**Vibrio natriegens proteome across three temperatures and three salinities in bioreactor culture, second sampling point**

This profile covers whole-cell proteomes of Vibrio natriegens, a salt marsh bacterium valued in synthetic biology for its very rapid growth. Bioreactor cultures were kept at 20, 30 or 37 °C and at three salinity levels (S0, S300 and S540), and cells were harvested at a second, later sampling time point. Osmotic adaptation in this organism relies largely on compatible solutes such as glutamate, glutamine, ectoine and glycine betaine.

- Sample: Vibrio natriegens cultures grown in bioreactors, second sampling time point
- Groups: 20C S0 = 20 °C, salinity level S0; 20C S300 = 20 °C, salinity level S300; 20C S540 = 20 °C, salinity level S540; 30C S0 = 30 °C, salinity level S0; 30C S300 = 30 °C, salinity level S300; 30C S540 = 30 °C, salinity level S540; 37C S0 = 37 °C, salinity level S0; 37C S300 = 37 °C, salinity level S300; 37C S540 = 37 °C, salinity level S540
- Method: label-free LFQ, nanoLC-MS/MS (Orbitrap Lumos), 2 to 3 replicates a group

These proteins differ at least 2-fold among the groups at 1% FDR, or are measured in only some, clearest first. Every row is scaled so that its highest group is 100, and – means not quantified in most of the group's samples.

gene	description	20C S0	20C S300	20C S540	30C S0	30C S300	30C S540	37C S0	37C S300	37C S540
grcA	Autonomous glycyl radical cofactor	<1	<1	<1	15	8	2	100	96	82
BA894_23990	Cold-shock protein	97	100	80	28	17	7	2	1	<1
BA894_10605	Aldehyde-alcohol dehydrogenase	2	4	3	22	23	7	55	100	51
BA894_08440	Glycine betaine ABC transporter substrate-binding protein	1	31	66	<1	21	56	3	17	100
BA894_05570	Formate acetyltransferase	2	3	2	18	18	8	96	100	54
BA894_09475	Peptidase	100	86	99	49	56	79	3	7	20
htpG	Chaperone protein HtpG	4	5	5	18	20	22	100	87	86
BA894_16640	Cold-shock protein	100	71	54	5	4	5	–	–	–
BA894_02475	Periplasmic serine endoprotease DegP-like	3	5	3	21	8	4	88	100	68
BA894_08410	Aspartate kinase	–	26	100	–	14	81	16	5	75
BA894_13730	Aspartokinase	26	11	6	69	29	12	100	45	14
BA894_08420	Diaminobutyrate--2-oxoglutarate transaminase	–	20	79	–	13	100	–	7	85
BA894_00705	GTP-binding protein TypA	100	65	53	44	35	30	18	13	10
BA894_00030	Heat-shock protein Hsp20	–	–	–	2	2	–	100	5	7
deaD	ATP-dependent RNA helicase DeaD	98	100	73	31	44	27	12	11	10
groES	10 kDa chaperonin	–	–	–	–	–	–	100	–	2
clpB	Chaperone protein ClpB	–	6	14	8	7	5	100	26	48
BA894_18435	Ligand-gated channel	13	60	100	10	39	98	12	5	69
dnaK	Chaperone protein DnaK	16	17	15	24	19	19	100	60	43
BA894_22335	Formate transporter FocA	–	–	–	–	–	–	100	95	7
ectC	L-ectoine synthase	–	39	100	–	8	44	–	8	49
BA894_11300	Flagellin	12	27	40	15	36	53	–	64	100
BA894_20480	Cold-shock protein	100	76	85	47	35	32	19	18	13
metE	5-methyltetrahydropteroyltriglutamate--homocysteine methyltransferase	18	21	17	59	28	13	98	95	100
groL	60 kDa chaperonin	18	19	19	27	19	22	100	71	62
rhlE	ATP-dependent RNA helicase RhlE	100	32	30	7	–	–	–	–	–
BA894_16670	Glutathione-dependent disulfide-bond oxidoreductase	10	20	16	22	23	37	76	96	100
thiC	Phosphomethylpyrimidine synthase	83	95	100	42	54	59	20	24	34
BA894_17755	ABC transporter ATP-binding protein	69	82	100	54	63	59	20	23	37
BA894_05550	UPF0304 protein BA894_05550	–	10	10	100	71	23	75	81	61
pnp	Polyribonucleotide nucleotidyltransferase	84	100	94	34	44	49	21	31	32
dnaJ	Chaperone protein DnaJ	19	25	21	8	24	49	85	73	100
BA894_07765	ABC-F family ATPase	58	38	100	12	29	38	–	–	–
BA894_16660	Peroxiredoxin	70	61	100	22	25	43	20	17	30
BA894_16290	Uncharacterized protein	27	33	34	29	41	45	36	79	100
BA894_10200	Phosphate acetyltransferase	38	35	30	54	62	48	90	100	80
potD	Putrescine-binding periplasmic protein	14	24	21	100	10	21	56	14	12
BA894_02310	Lipoprotein	24	32	34	58	46	37	70	72	100
BA894_13985	Methylenetetrahydrofolate reductase	35	44	32	57	54	39	100	81	72
pgk	Phosphoglycerate kinase	28	33	39	42	42	41	100	96	57
BA894_09915	Diguanylate cyclase	22	50	76	27	47	84	17	56	100
mdh	Malate dehydrogenase	51	78	100	31	48	46	20	40	47
BA894_11295	Flagellin	13	40	54	15	46	43	–	60	100
BA894_08430	Glycine betaine/L-proline ABC transporter ATP-binding protein	–	67	100	–	40	66	–	19	35
BA894_00080	Quinone oxidoreductase	19	22	17	58	20	21	100	47	58
BA894_08120	UPF0234 protein BA894_08120	17	26	36	31	59	56	48	100	95
BA894_17000	Phosphoenolpyruvate synthase	52	89	100	29	60	87	24	36	74
BA894_15290	Uncharacterized protein	100	42	41	65	30	22	44	29	19
serC	Phosphoserine aminotransferase	47	24	20	51	40	32	100	35	36
grpE	Protein GrpE	20	22	24	32	29	50	100	86	88
BA894_10005	PTS glucose transporter subunit IIBC	21	30	30	45	80	37	91	100	96
BA894_13075	Oxidative stress defense protein	–	27	–	42	12	10	100	18	19
ribA	GTP cyclohydrolase-2	41	28	23	33	19	12	100	96	43
BA894_13960	Acetylglutamate kinase	26	21	18	51	38	45	100	46	45
BA894_03260	Inositol-1-monophosphatase	100	92	84	63	73	63	43	35	29
BA894_01930	Peptidyl-prolyl cis-trans isomerase	33	67	100	24	35	66	19	33	37
pgi	Glucose-6-phosphate isomerase	24	29	36	66	58	45	100	95	76
BA894_04625	Succinate dehydrogenase flavoprotein subunit	87	100	100	51	83	82	25	56	62
BA894_23380	ABC transporter substrate-binding protein	99	77	54	29	23	–	33	56	100
ppc	Phosphoenolpyruvate carboxylase	32	53	76	50	69	100	54	75	94
BA894_13465	Toluene tolerance protein	12	33	100	–	13	10	–	11	10
BA894_04610	Citrate synthase	37	66	80	36	74	100	30	77	78
BA894_15505	Thiol:disulfide interchange protein	44	23	19	78	44	21	27	100	66
BA894_06080	Leucine-responsive transcriptional regulator	21	34	44	23	61	100	25	74	73
eno	Enolase	37	41	38	37	49	45	100	88	55
BA894_18135	Probable transcriptional regulatory protein BA894_18135	19	22	25	64	49	45	85	100	77
BA894_04945	Non-ribosomal peptide synthetase	46	43	56	100	10	18	87	19	29
BA894_09375	Aromatic amino acid aminotransferase	57	33	35	86	56	61	100	72	70
BA894_05310	Lipo-like protein	32	–	25	34	31	–	92	100	58
ackA	Acetate kinase	63	45	34	68	56	43	97	100	60
hemL	Glutamate-1-semialdehyde 2,1-aminomutase	69	75	100	48	51	56	42	44	28
BA894_10235	Oligopeptide ABC transporter substrate-binding protein OppA	50	92	100	40	70	86	41	67	68
BA894_24325	Uncharacterized protein	47	47	53	72	52	58	33	91	100
BA894_02235	Pyruvate kinase	47	45	33	57	42	28	100	92	57
BA894_04925	Uncharacterized protein	21	100	92	48	24	35	19	25	37
BA894_19950	Transcriptional regulator	24	62	100	39	56	88	37	53	69
BA894_13990	Bifunctional aspartate kinase/homoserine dehydrogenase II	36	49	53	74	59	60	83	72	100
BA894_17760	Aminopyrimidine aminohydrolase	83	88	100	56	63	54	31	–	45
BA894_08485	Uncharacterized protein	41	38	30	59	59	81	69	93	100
purR	HTH-type transcriptional repressor PurR	100	82	69	61	60	44	32	33	37
iscS	Cysteine desulfurase IscS	88	100	98	53	79	85	54	37	45
BA894_05665	Isocitrate dehydrogenase, NADP-dependent	67	92	90	44	87	100	39	58	90
BA894_09600	Elongation factor P-like protein	52	–	–	89	29	35	100	71	22
BA894_05590	Nickel transporter	35	43	54	38	52	61	37	90	100
BA894_02340	Glutamyl-tRNA amidotransferase	23	24	23	54	26	48	63	100	75
efp	Elongation factor P	33	46	43	41	57	32	69	100	77
argS	Arginine--tRNA ligase	77	87	100	88	97	80	55	34	27
BA894_03425	O-acetylhomoserine aminocarboxypropyltransferase	–	–	–	–	–	21	39	100	33
BA894_12655	Pyruvate dehydrogenase E1 component	72	58	60	69	100	78	42	41	57
asnS	Asparagine--tRNA ligase	32	44	45	64	64	100	95	71	79
BA894_02695	Glutamate synthase large subunit	100	91	66	96	71	80	57	36	51
BA894_10110	Cob(I)yrinic acid a,c-diamide adenosyltransferase	–	80	100	48	62	78	26	32	48
gcvT	Glycine cleavage system protein T	100	60	64	90	62	58	50	44	33
BA894_00230	Nickel/dipeptide/oligopeptide ABC transporter substrate-binding protein	61	49	54	47	38	30	54	100	80
BA894_20465	NrdH-redoxin	44	–	100	31	32	98	–	–	–
thrB	Homoserine kinase	100	53	81	100	69	79	74	48	37
zwf	Glucose-6-phosphate 1-dehydrogenase	86	37	36	100	67	48	49	39	48
BA894_07925	Cytochrome c oxidase, cbb3-type subunit II	66	71	75	60	100	85	29	61	100
rimK	Probable alpha-L-glutamate ligase	100	–	–	–	–	–	25	–	–
purL	Phosphoribosylformylglycinamidine synthase	65	44	37	72	100	70	60	65	51
BA894_04160	Uncharacterized protein	64	53	77	62	42	38	100	46	47
BA894_17665	Uncharacterized protein	–	–	100	46	47	40	26	–	–
BA894_12395	Uncharacterized protein	100	66	82	58	60	70	23	39	36
BA894_08355	6-phosphogluconolactonase	100	68	72	62	65	91	54	58	29
gpmI	2,3-bisphosphoglycerate-independent phosphoglycerate mutase	46	48	41	57	62	49	93	100	77
pfkA	ATP-dependent 6-phosphofructokinase	43	43	46	61	61	49	90	100	75
BA894_19465	Maltose ABC transporter substrate-binding protein MalE	52	36	51	34	32	34	33	56	100
ppnP	Pyrimidine/purine nucleoside phosphorylase	79	31	33	58	33	22	100	61	40
thiE	Thiamine phosphate synthase	64	87	100	44	69	86	27	–	43
maeA	NAD-dependent malic enzyme	79	100	78	66	64	57	37	44	39
yidC	Membrane protein insertase YidC	91	100	100	73	88	85	39	62	58
BA894_09545	Saccharopine dehydrogenase	26	42	25	70	48	43	100	50	47
BA894_02500	Ubiquinol-cytochrome c reductase iron-sulfur subunit	85	80	95	67	100	90	35	79	91
parC	DNA topoisomerase 4 subunit A	33	–	–	37	46	38	39	50	100
metQ	Lipoprotein	36	43	43	62	42	44	66	57	100
BA894_04280	Phosphoenolpyruvate-protein phosphotransferase	46	42	50	52	64	66	79	100	71
cysN	Sulfate adenylyltransferase subunit 1	52	48	49	100	69	63	60	58	76
gcvP	Glycine dehydrogenase (decarboxylating)	100	39	36	98	65	43	43	57	37
BA894_00290	Oligopeptidase A	87	100	66	71	59	44	49	45	45
infB	Translation initiation factor IF-2	72	73	100	45	62	88	30	57	50
nqrA	Na(+)-translocating NADH-quinone reductase subunit A	64	74	72	71	100	96	49	66	74
purD	Phosphoribosylamine--glycine ligase	91	48	42	90	92	85	68	100	67
BA894_13070	D-3-phosphoglycerate dehydrogenase	78	66	51	75	60	48	100	87	48
BA894_12645	Dihydrolipoyl dehydrogenase	71	62	52	89	100	86	37	68	65
BA894_18725	Ferric anguibactin-binding protein	68	46	51	70	51	51	100	90	90
BA894_24330	5-methyltetrahydropteroyltriglutamate--homocysteine methyltransferase	60	45	51	68	47	41	45	68	100
BA894_03000	Energy-dependent translational throttle protein EttA	49	55	50	68	70	74	93	100	99
BA894_04635	2-oxoglutarate dehydrogenase E1 component	100	95	99	72	82	85	50	51	78
BA894_04940	Isochorismatase	–	–	–	100	38	–	–	–	–
purH	Bifunctional purine biosynthesis protein PurH	75	42	51	76	89	82	72	100	75
cmk	Cytidylate kinase	47	44	53	41	68	80	38	71	100
BA894_10015	PTS mannose transporter subunit IIB	44	53	60	68	87	100	66	94	92
argG	Argininosuccinate synthase	45	44	45	75	59	55	100	59	52
BA894_22100	Branched-chain amino acid aminotransferase	100	62	61	79	46	48	89	57	49
BA894_10825	Glyceraldehyde-3-phosphate dehydrogenase	44	58	63	53	51	66	100	87	86
thiM	Hydroxyethylthiazole kinase	74	96	100	68	75	67	44	44	46
BA894_04290	Cysteine synthase	49	59	48	64	57	48	95	100	78
gyrB	DNA gyrase subunit B	85	100	96	55	58	51	48	47	67
BA894_17335	Uncharacterized protein	60	44	50	46	37	51	100	43	56
prfA	Peptide chain release factor 1	100	100	65	57	69	57	67	48	49
bamA	Outer membrane protein assembly factor BamA	100	90	71	68	88	60	42	69	55
pyrB	Aspartate carbamoyltransferase	79	76	92	70	100	69	70	45	44
BA894_12560	Aconitate hydratase B	51	70	74	59	100	88	37	81	92
asd	Aspartate-semialdehyde dehydrogenase	49	45	48	66	87	76	83	82	100
BA894_10585	Glutaredoxin	48	72	100	38	41	51	54	52	43
hflB	ATP-dependent zinc metalloprotease FtsH	77	86	100	47	75	68	41	66	68
pepB	Peptidase B	52	85	100	49	66	67	46	76	82
hslU	ATP-dependent protease ATPase subunit HslU	51	60	68	46	55	48	100	60	75
rne	Ribonuclease E	75	96	100	64	64	68	48	65	72
BA894_00760	Type II secretion system protein GspD	77	100	92	58	80	44	58	63	48
BA894_11310	Deferrochelatase	45	58	58	–	63	68	57	100	94
leuA	2-isopropylmalate synthase	59	49	66	76	79	75	100	66	83
BA894_16260	TRAP ABC transporter substrate-binding protein	98	83	84	71	55	97	46	60	100
secB	Protein-export protein SecB	61	95	85	50	72	77	76	100	92
BA894_09325	Fumarate hydratase class I	49	54	68	61	89	76	50	100	100

Proteins of fermentative metabolism (pyruvate formate-lyase, its activating partner GrcA, the formate channel FocA and aldehyde-alcohol dehydrogenase) are far higher at 37 °C, which may reflect oxygen limitation of the faster-growing warm cultures and not temperature alone. Heat-shock chaperones peak at 37 °C, with Hsp20 and GroES detected mainly at 37 °C with the lowest salinity, whereas cold-shock proteins are highest at 20 °C. Ectoine synthesis enzymes and the glycine betaine transporter are highest at the top salinity at each temperature.